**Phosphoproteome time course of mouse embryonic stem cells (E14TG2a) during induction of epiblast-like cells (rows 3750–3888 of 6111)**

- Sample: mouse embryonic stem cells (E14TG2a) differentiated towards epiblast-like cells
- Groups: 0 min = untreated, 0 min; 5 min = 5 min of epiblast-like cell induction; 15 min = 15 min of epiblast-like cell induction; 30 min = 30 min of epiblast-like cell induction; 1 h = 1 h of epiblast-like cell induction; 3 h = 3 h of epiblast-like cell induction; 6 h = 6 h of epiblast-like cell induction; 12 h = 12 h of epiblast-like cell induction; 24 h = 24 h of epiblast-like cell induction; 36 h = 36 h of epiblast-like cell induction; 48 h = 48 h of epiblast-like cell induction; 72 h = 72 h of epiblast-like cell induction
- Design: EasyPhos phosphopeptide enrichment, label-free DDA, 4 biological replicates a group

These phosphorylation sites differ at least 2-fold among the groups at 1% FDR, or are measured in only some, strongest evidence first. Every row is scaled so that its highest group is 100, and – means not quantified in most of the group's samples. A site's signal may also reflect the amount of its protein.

symbol,residue,protein_id,protein,0 min,5 min,15 min,30 min,1 h,3 h,6 h,12 h,24 h,36 h,48 h,72 h
Lsg1,S272,Q3UM18,Large subunit GTPase 1 homolog,43,28,22,30,34,31,27,45,42,70,100,58
Cep112,S170 and/or S172,Q5PR68,Centrosomal protein of 112 kDa,81,63,63,51,76,100,75,60,40,29,–,–
Gys1,S641,Q9Z1E4,"Glycogen [starch] synthase, muscle",30,86,93,100,85,–,–,–,–,–,–,–
Wdhd1,S851,P59328,WD repeat and HMG-box DNA-binding protein 1,–,40,54,100,62,18,–,–,–,–,22,–
Zfr,S1054,O88532,Zinc finger RNA-binding protein,42,63,100,99,80,51,45,45,46,50,46,41
Zfc3h1,S808,B2RT41,"Zinc finger, C3H1-type containing",22,–,23,24,–,36,44,51,31,25,–,100
Fbxo15,S106,Q9QZN0,F-box only protein 15,–,–,77,73,–,100,75,71,22,19,–,–
Ahdc1,S892,Q6PAL7,Transcription factor Gibbin,74,49,51,43,36,32,41,44,51,62,73,100
Hdac2,S422,P70288,Histone deacetylase 2,90,61,76,28,30,36,47,39,37,29,84,100
Psmd4,S256,O35226,26S proteasome non-ATPase regulatory subunit 4,48,43,41,39,48,54,74,87,100,92,92,81
Amd1,S298,P0DMN7,S-adenosylmethionine decarboxylase proenzyme 1,–,38,28,41,–,–,65,56,89,100,88,58
Pdzd4,S390,Q9QY39,PDZ domain-containing protein 4,–,–,–,–,–,–,–,56,64,100,26,23
Gatad2b,S335,Q8VHR5,Transcriptional repressor p66-beta,43,69,100,65,46,–,36,34,25,35,27,47
Palm,T141,Q9Z0P4,Paralemmin-1,56,19,–,–,–,50,100,64,73,40,54,84
Rbl1,T910,Q64701,Retinoblastoma-like protein 1,–,27,–,–,23,34,56,100,71,42,–,–
Pcif1,S19,P59114,mRNA (2'-O-methyladenosine-N(6)-)-methyltransferase,92,58,89,64,79,100,75,26,61,25,36,59
Hjurp,S507,Q6PG16,Holliday junction recognition protein,25,17,24,31,48,55,49,37,58,100,74,64
Dnmt3b,S394,O88509,DNA (cytosine-5)-methyltransferase 3B,–,–,–,–,–,–,–,–,14,49,100,32
Ibtk,S1116,Q6ZPR6,Inhibitor of Bruton tyrosine kinase,27,39,29,45,69,62,58,61,83,100,96,22
Bcl9l,S944,Q67FY2,B-cell CLL/lymphoma 9-like protein,25,90,78,91,100,64,33,27,20,39,19,54
Nup214,T1211,Q80U93,Nuclear pore complex protein Nup214,48,100,79,–,40,–,24,–,–,–,–,–
Psen1,S367,P49769,Presenilin-1,52,47,43,40,55,59,69,78,83,76,97,100
Med1,S1484,Q925J9,Mediator of RNA polymerase II transcription subunit 1,100,95,68,77,65,100,79,89,53,31,44,48
Clspn,S42 and/or S46,Q80YR7,Claspin,35,30,44,55,53,51,56,73,75,100,69,60
Znf518b,S118,B2RRE4,Zinc finger protein 518B,33,67,68,64,56,42,45,57,100,70,52,41
Rrp1b,S698,Q91YK2,Ribosomal RNA processing protein 1 homolog B,27,60,65,46,24,–,48,42,51,100,80,–
Ino80,T1530,Q6ZPV2,Chromatin-remodeling ATPase INO80,100,91,90,48,47,39,54,45,81,70,57,50
Raly,T274,Q64012,RNA-binding protein Raly,62,50,56,55,59,55,59,15,48,51,80,100
Cblb,S525,Q3TTA7,E3 ubiquitin-protein ligase CBL-B,67,26,29,22,30,40,82,88,100,59,47,49
Sntb2,S213,Q61235,Beta-2-syntrophin,27,63,92,100,73,23,–,–,–,–,–,–
Ddx39a,T171,Q8VDW0,ATP-dependent RNA helicase DDX39A,42,38,34,36,28,37,31,51,35,62,100,73
Smn1,S25,P97801,Survival motor neuron protein,48,50,38,57,50,38,39,50,69,85,100,83
Tiam1,S231,Q60610,T-lymphoma invasion and metastasis-inducing protein 1,100,83,68,58,50,66,53,56,35,35,34,50
Patj,S524,Q63ZW7,InaD-like protein,42,47,39,39,40,39,39,44,48,44,84,100
Zfc3h1,S955,B2RT41,"Zinc finger, C3H1-type containing",59,27,39,–,17,49,60,100,53,32,45,75
Bptf,S2099,A2A654,Bromodomain PHD finger transcription factor,72,74,82,36,42,58,65,48,70,100,92,89
Ahctf1,S1851 and/or S1852,Q8CJF7,Protein ELYS,–,30,36,26,38,49,67,47,69,100,72,51
Nfrkb,S347,Q6PIJ4,Nuclear factor related to kappa-B-binding protein,–,37,40,51,71,25,41,22,37,32,65,100
Nasp,T377,Q99MD9,Nuclear autoantigenic sperm protein,69,100,82,79,65,39,39,19,41,43,71,56
Map4,S99,P27546,Microtubule-associated protein 4,100,82,76,83,80,72,52,62,46,36,50,24
Srrm2,S1246,Q8BTI8,Serine/arginine repetitive matrix protein 2,51,24,67,21,25,54,79,60,54,77,100,95
Sgta,S307,Q8BJU0,Small glutamine-rich tetratricopeptide repeat-containing protein alpha,37,65,73,97,69,62,43,37,51,59,66,100
Dmd,S3534,P11531,Dystrophin,–,100,–,–,–,16,19,–,–,–,–,–
Rfx7,S1167,F8VPJ6,DNA-binding protein RFX7,33,58,58,58,57,62,47,79,97,100,60,43
Tp53bp1,S314,P70399,TP53-binding protein 1,36,27,23,34,28,20,16,18,27,57,64,100
Morc2a,S741,Q69ZX6,ATPase MORC2A,40,71,84,100,84,55,51,42,47,60,61,54
Nbeal1,S1401,E9PYP2,Neurobeachin like 1,–,71,73,74,90,100,57,37,37,65,53,95
Smpd4,T221,Q6ZPR5,Sphingomyelin phosphodiesterase 4,30,87,100,–,–,–,28,–,18,–,–,–
Zfp532,S297,S4R2I9,Zinc finger protein 532,58,39,44,44,30,–,–,53,61,72,77,100
Rps6kb1,T387,Q8BSK8,Ribosomal protein S6 kinase beta-1,–,10,24,26,46,63,70,–,–,100,82,16
Kif13b,S661,E9Q4K7,Kinesin-like protein,60,47,41,22,32,66,86,49,100,51,29,28
Larp4,S638,Q8BWW4,La-related protein 4,–,–,–,–,33,46,81,75,96,64,95,100
Marveld2,S117 and/or S121,Q3UZP0,MARVEL domain-containing protein 2,38,40,40,48,37,45,93,85,61,57,57,100
Mcrip1,T30,Q3UGS4,Mapk-regulated corepressor-interacting protein 1,–,34,51,75,100,–,–,–,–,26,–,–
Khdc4,S570,Q3TCX3,KH homology domain-containing protein 4,–,17,–,77,73,100,64,41,58,69,97,96
Gtse1,T518 and/or S521,Q8R080,G2 and S phase-expressed protein 1,19,29,–,–,–,38,100,62,54,40,–,–
Lin52,S48,Q8CD94,Protein lin-52 homolog,37,89,90,100,75,53,46,40,43,54,34,–
Bclaf1,S412,Q8K019,Bcl-2-associated transcription factor 1,–,37,34,36,47,51,58,–,58,97,100,73
Dlg5,T842,E9Q9R9,Disks large homolog 5,92,69,53,56,77,69,64,100,91,42,18,29
Klf10,S248,O89091,Krueppel-like factor 10,56,98,96,72,57,89,34,52,79,94,100,63
Gorasp2,T222 and/or T225,Q99JX3,Golgi reassembly-stacking protein 2,–,100,89,96,53,19,–,–,–,–,–,–
Sash1,S503,P59808,SAM and SH3 domain-containing protein 1,55,49,38,52,49,54,72,100,87,90,54,46
Nktr,S468,P30415,NK-tumor recognition protein,93,100,97,86,35,28,35,79,81,79,56,34
Rbbp6,S1626,P97868,E3 ubiquitin-protein ligase RBBP6,–,100,100,37,28,–,–,–,–,–,–,–
Myo9b,S1371,Q9QY06,Unconventional myosin-IXb,61,100,68,47,56,47,31,20,34,38,37,61
Trip12,S312,G5E870,E3 ubiquitin-protein ligase TRIP12,96,80,62,70,77,69,83,100,88,82,65,36
Reps1,S170,O54916,RalBP1-associated Eps domain-containing protein 1,45,29,32,72,68,89,98,98,81,46,100,69
Cgn,S250,P59242,Cingulin,–,–,–,–,–,–,–,–,–,22,–,100
Trip12,S1020,G5E870,E3 ubiquitin-protein ligase TRIP12,100,96,89,31,45,56,72,54,89,95,53,30
Larp1,S838,Q6ZQ58,La-related protein 1,18,33,18,66,56,68,57,86,82,77,100,62
Sec16a,S554,E9QAT4,Protein transport protein Sec16A,26,63,85,70,100,72,42,29,33,23,31,49
Spart,S126,Q8R1X6,Spartin,60,72,70,84,100,89,66,66,70,30,22,50
Radil,S235,Q69Z89,Ras-associating and dilute domain-containing protein,79,63,59,80,59,32,39,68,64,62,93,100
Nfic,S343,P70255,Nuclear factor 1 C-type,95,100,50,69,40,30,45,27,–,37,–,–
Vcl,S721,Q64727,Vinculin,–,–,–,–,–,–,–,–,24,32,–,100
Tprn,S184,A2AI08,Taperin,–,100,73,75,46,–,38,–,–,20,–,–
Bach1,S448,P97302,Transcription regulator protein BACH1,80,96,100,89,80,100,91,53,38,50,52,68
Shroom2,S960,A2ALU4,Protein Shroom2,78,17,49,23,18,33,51,96,52,44,100,82
Rps6ka4,T687,Q9Z2B9,Ribosomal protein S6 kinase alpha-4,–,89,98,100,68,24,–,–,–,–,–,–
Ralbp1,S463,Q62172,RalA-binding protein 1,73,38,35,52,51,59,83,100,71,73,63,54
Kidins220,S1704,E9Q9B7,Kinase D-interacting substrate of 220 kDa,–,26,28,–,60,31,41,53,87,84,46,100
Akirin2,S21,B1AXD8,Akirin-2,45,27,38,62,53,40,57,38,88,100,62,63
Cct3,S252,P80318,T-complex protein 1 subunit gamma,41,65,80,100,74,47,43,27,34,45,48,43
Smtnl2,S129,Q8CI12,Smoothelin-like protein 2,34,100,82,50,49,29,26,21,–,–,–,–
Nufip1,S329,Q9QXX8,FMR1-interacting protein NUFIP1,55,32,35,46,47,54,53,55,64,77,100,96
Eif4enif1,S341,Q9EST3,Eukaryotic translation initiation factor 4E transporter,31,100,75,59,–,–,–,–,–,20,–,21
Itsn1,S318,Q9Z0R4,Intersectin-1,100,–,–,–,–,–,59,49,24,16,16,–
Mtcl1,S282,Q3UHU5,Microtubule cross-linking factor 1,–,63,–,–,50,65,79,100,91,–,30,–
Rpap2,S301,Q8VC34,Putative RNA polymerase II subunit B1 CTD phosphatase Rpap2,37,90,100,63,–,33,–,21,47,46,–,–
Mllt1,S347 and/or S349,Q9ERL0,Btk-PH-domain binding protein,92,97,100,95,69,64,57,82,65,78,73,44
Tmem131,S1338,O70472,Transmembrane protein 131,74,100,65,57,60,94,68,53,26,46,23,39
Nup153,S704,E9Q3G8,Nuclear pore complex protein Nup153,–,87,100,68,44,34,–,–,–,28,30,–
Snta1,S183 and/or S187,Q61234,Alpha-1-syntrophin,29,74,67,82,100,57,34,27,46,40,53,35
Dcaf4,S19,Q99LF7,DDB1- and CUL4-associated factor 4,93,28,55,23,38,36,47,61,74,48,72,100
Gsk3b,Y216,Q9WV60,Glycogen synthase kinase-3 beta,37,41,38,45,70,72,78,83,74,74,88,100
Rnf2,T199,Q9CQJ4,E3 ubiquitin-protein ligase RING2,56,77,82,89,97,100,65,70,55,33,24,32
Brwd1,S1686,Q921C3,Bromodomain and WD repeat-containing protein 1,100,77,75,86,76,78,63,77,60,57,48,42
Dvl2,S620,Q60838,Segment polarity protein dishevelled homolog DVL-2,49,54,42,56,41,46,42,46,60,71,93,100
Cep152,S1595,A2AUM9,Centrosomal protein of 152 kDa,26,72,52,91,41,43,30,100,97,93,67,24
Jarid2,S98,Q62315,Protein Jumonji,55,52,52,67,40,49,86,100,99,88,63,49
Kif13b,S1654,E9Q4K7,Kinesin-like protein,100,77,66,59,50,52,61,49,49,31,27,–
Ybx3,S33,Q9JKB3,Y-box-binding protein 3,40,47,67,75,90,73,58,54,61,78,91,100
Nfkb1,S940,P25799,Nuclear factor NF-kappa-B p105 subunit,58,97,59,93,100,89,63,62,48,30,–,31
Eif4g1,T1226,Q6NZJ6,Eukaryotic translation initiation factor 4 gamma 1,54,56,20,73,100,80,73,63,83,97,78,–
Qser1,S592,A0A338P6K9,Glutamine and serine-rich protein 1,–,23,27,–,–,–,–,25,–,100,–,70
Tns1,S963,E9Q0S6,Tensin-1,100,55,50,28,21,12,11,25,21,–,–,–
Clspn,S1290 and/or S1292,Q80YR7,Claspin,35,51,26,–,–,23,31,34,45,100,71,38
Mthfd1,S549,Q922D8,"C-1-tetrahydrofolate synthase, cytoplasmic",45,63,72,71,91,89,82,30,41,33,81,100
Ndc1,T439 and/or T448,Q8VCB1,Nucleoporin NDC1,49,48,43,21,58,61,71,45,79,80,54,100
Psme2,S10,P97372,Proteasome activator complex subunit 2,58,71,37,51,43,48,35,19,–,51,100,72
Cdca3,T176,Q99M54,Cell division cycle-associated protein 3,94,70,49,38,40,62,74,100,98,71,41,30
Ncoa3,S544,O09000,Nuclear receptor coactivator 3,97,82,69,70,37,36,77,100,87,82,47,39
Arhgdia,S24,Q99PT1,Rho GDP-dissociation inhibitor 1,68,50,45,34,36,39,41,37,51,43,76,100
Rnf2,S200,Q9CQJ4,E3 ubiquitin-protein ligase RING2,56,61,82,89,97,100,65,70,55,33,24,32
Larp7,S253,Q05CL8,La-related protein 7,46,82,82,100,98,97,89,83,59,81,91,61
Gab1,S652,Q9QYY0,GRB2-associated-binding protein 1,91,40,43,46,26,28,31,72,64,100,76,32
Osbpl11,S182,Q8CI95,Oxysterol-binding protein,61,100,24,43,41,31,–,–,27,–,–,10
Fnip1,S945,Q68FD7,Folliculin-interacting protein 1,57,49,66,91,79,100,92,53,38,37,–,45
Nmd3,T470,Q99L48,60S ribosomal export protein NMD3,49,48,55,64,48,44,44,42,45,46,92,100
Zc3h18,S80,Q0P678,Zinc finger CCCH domain-containing protein 18,17,73,40,55,62,63,56,51,56,60,80,100
Cep170b,S819,Q80U49,Centrosomal protein of 170 kDa protein B,39,37,50,51,49,41,36,48,100,72,77,99
Sort1,S819,Q6PHU5,Sortilin,–,–,–,–,–,–,–,–,–,26,28,100
Trip12,S75,G5E870,E3 ubiquitin-protein ligase TRIP12,32,39,34,50,60,87,87,100,97,93,55,28
Rest,S867,Q8VIG1,RE1-silencing transcription factor,100,88,74,72,–,38,41,43,75,–,69,23
Pom121,S417,Q8K3Z9,Nuclear envelope pore membrane protein POM 121,17,33,59,33,68,71,66,61,38,37,63,100
Dcp1a,S372,Q91YD3,mRNA-decapping enzyme 1A,100,97,56,59,68,93,56,44,33,31,25,24
Esrrb,S194,Q61539,Steroid hormone receptor ERR2,57,79,93,68,70,84,100,46,27,–,–,–
Kdm2a,T713,P59997,Lysine-specific demethylase 2A,44,86,74,100,80,37,30,30,37,67,76,37
Psrc1,S70,Q9D0P7,Proline/serine-rich coiled-coil protein 1,24,44,43,56,67,47,47,35,95,100,59,44
Calcoco1,S208,Q8CGU1,Calcium-binding and coiled-coil domain-containing protein 1,99,87,100,52,51,38,22,28,74,–,–,69
Akirin2,S123,B1AXD8,Akirin-2,42,37,23,34,22,28,47,49,68,100,64,58
Tgif1,T235 and/or T239,P70284,Homeobox protein TGIF1,21,52,94,100,95,79,70,43,40,46,41,62
Cdca2,T49,Q14B71,Cell division cycle-associated protein 2,–,67,71,24,–,66,100,76,85,96,–,78
Slc5a6,S585,Q5U4D8,Sodium-dependent multivitamin transporter,100,79,69,79,70,52,50,47,49,45,71,25
Atn1,S881,O35126,Atrophin-1,–,100,48,43,31,37,38,39,18,17,19,–
Mki67,S2052,E9PVX6,Proliferation marker protein Ki-67,41,42,49,19,52,69,100,53,84,86,47,93
Mcm3,S732,P25206,DNA replication licensing factor MCM3,26,40,40,30,38,40,36,31,32,31,100,91
Fos,S362,P01101,Protein c-Fos,–,–,–,12,100,–,–,–,–,–,–,–
St14,S13,P56677,Suppressor of tumorigenicity 14 protein homolog,77,100,87,36,–,21,–,–,35,–,33,44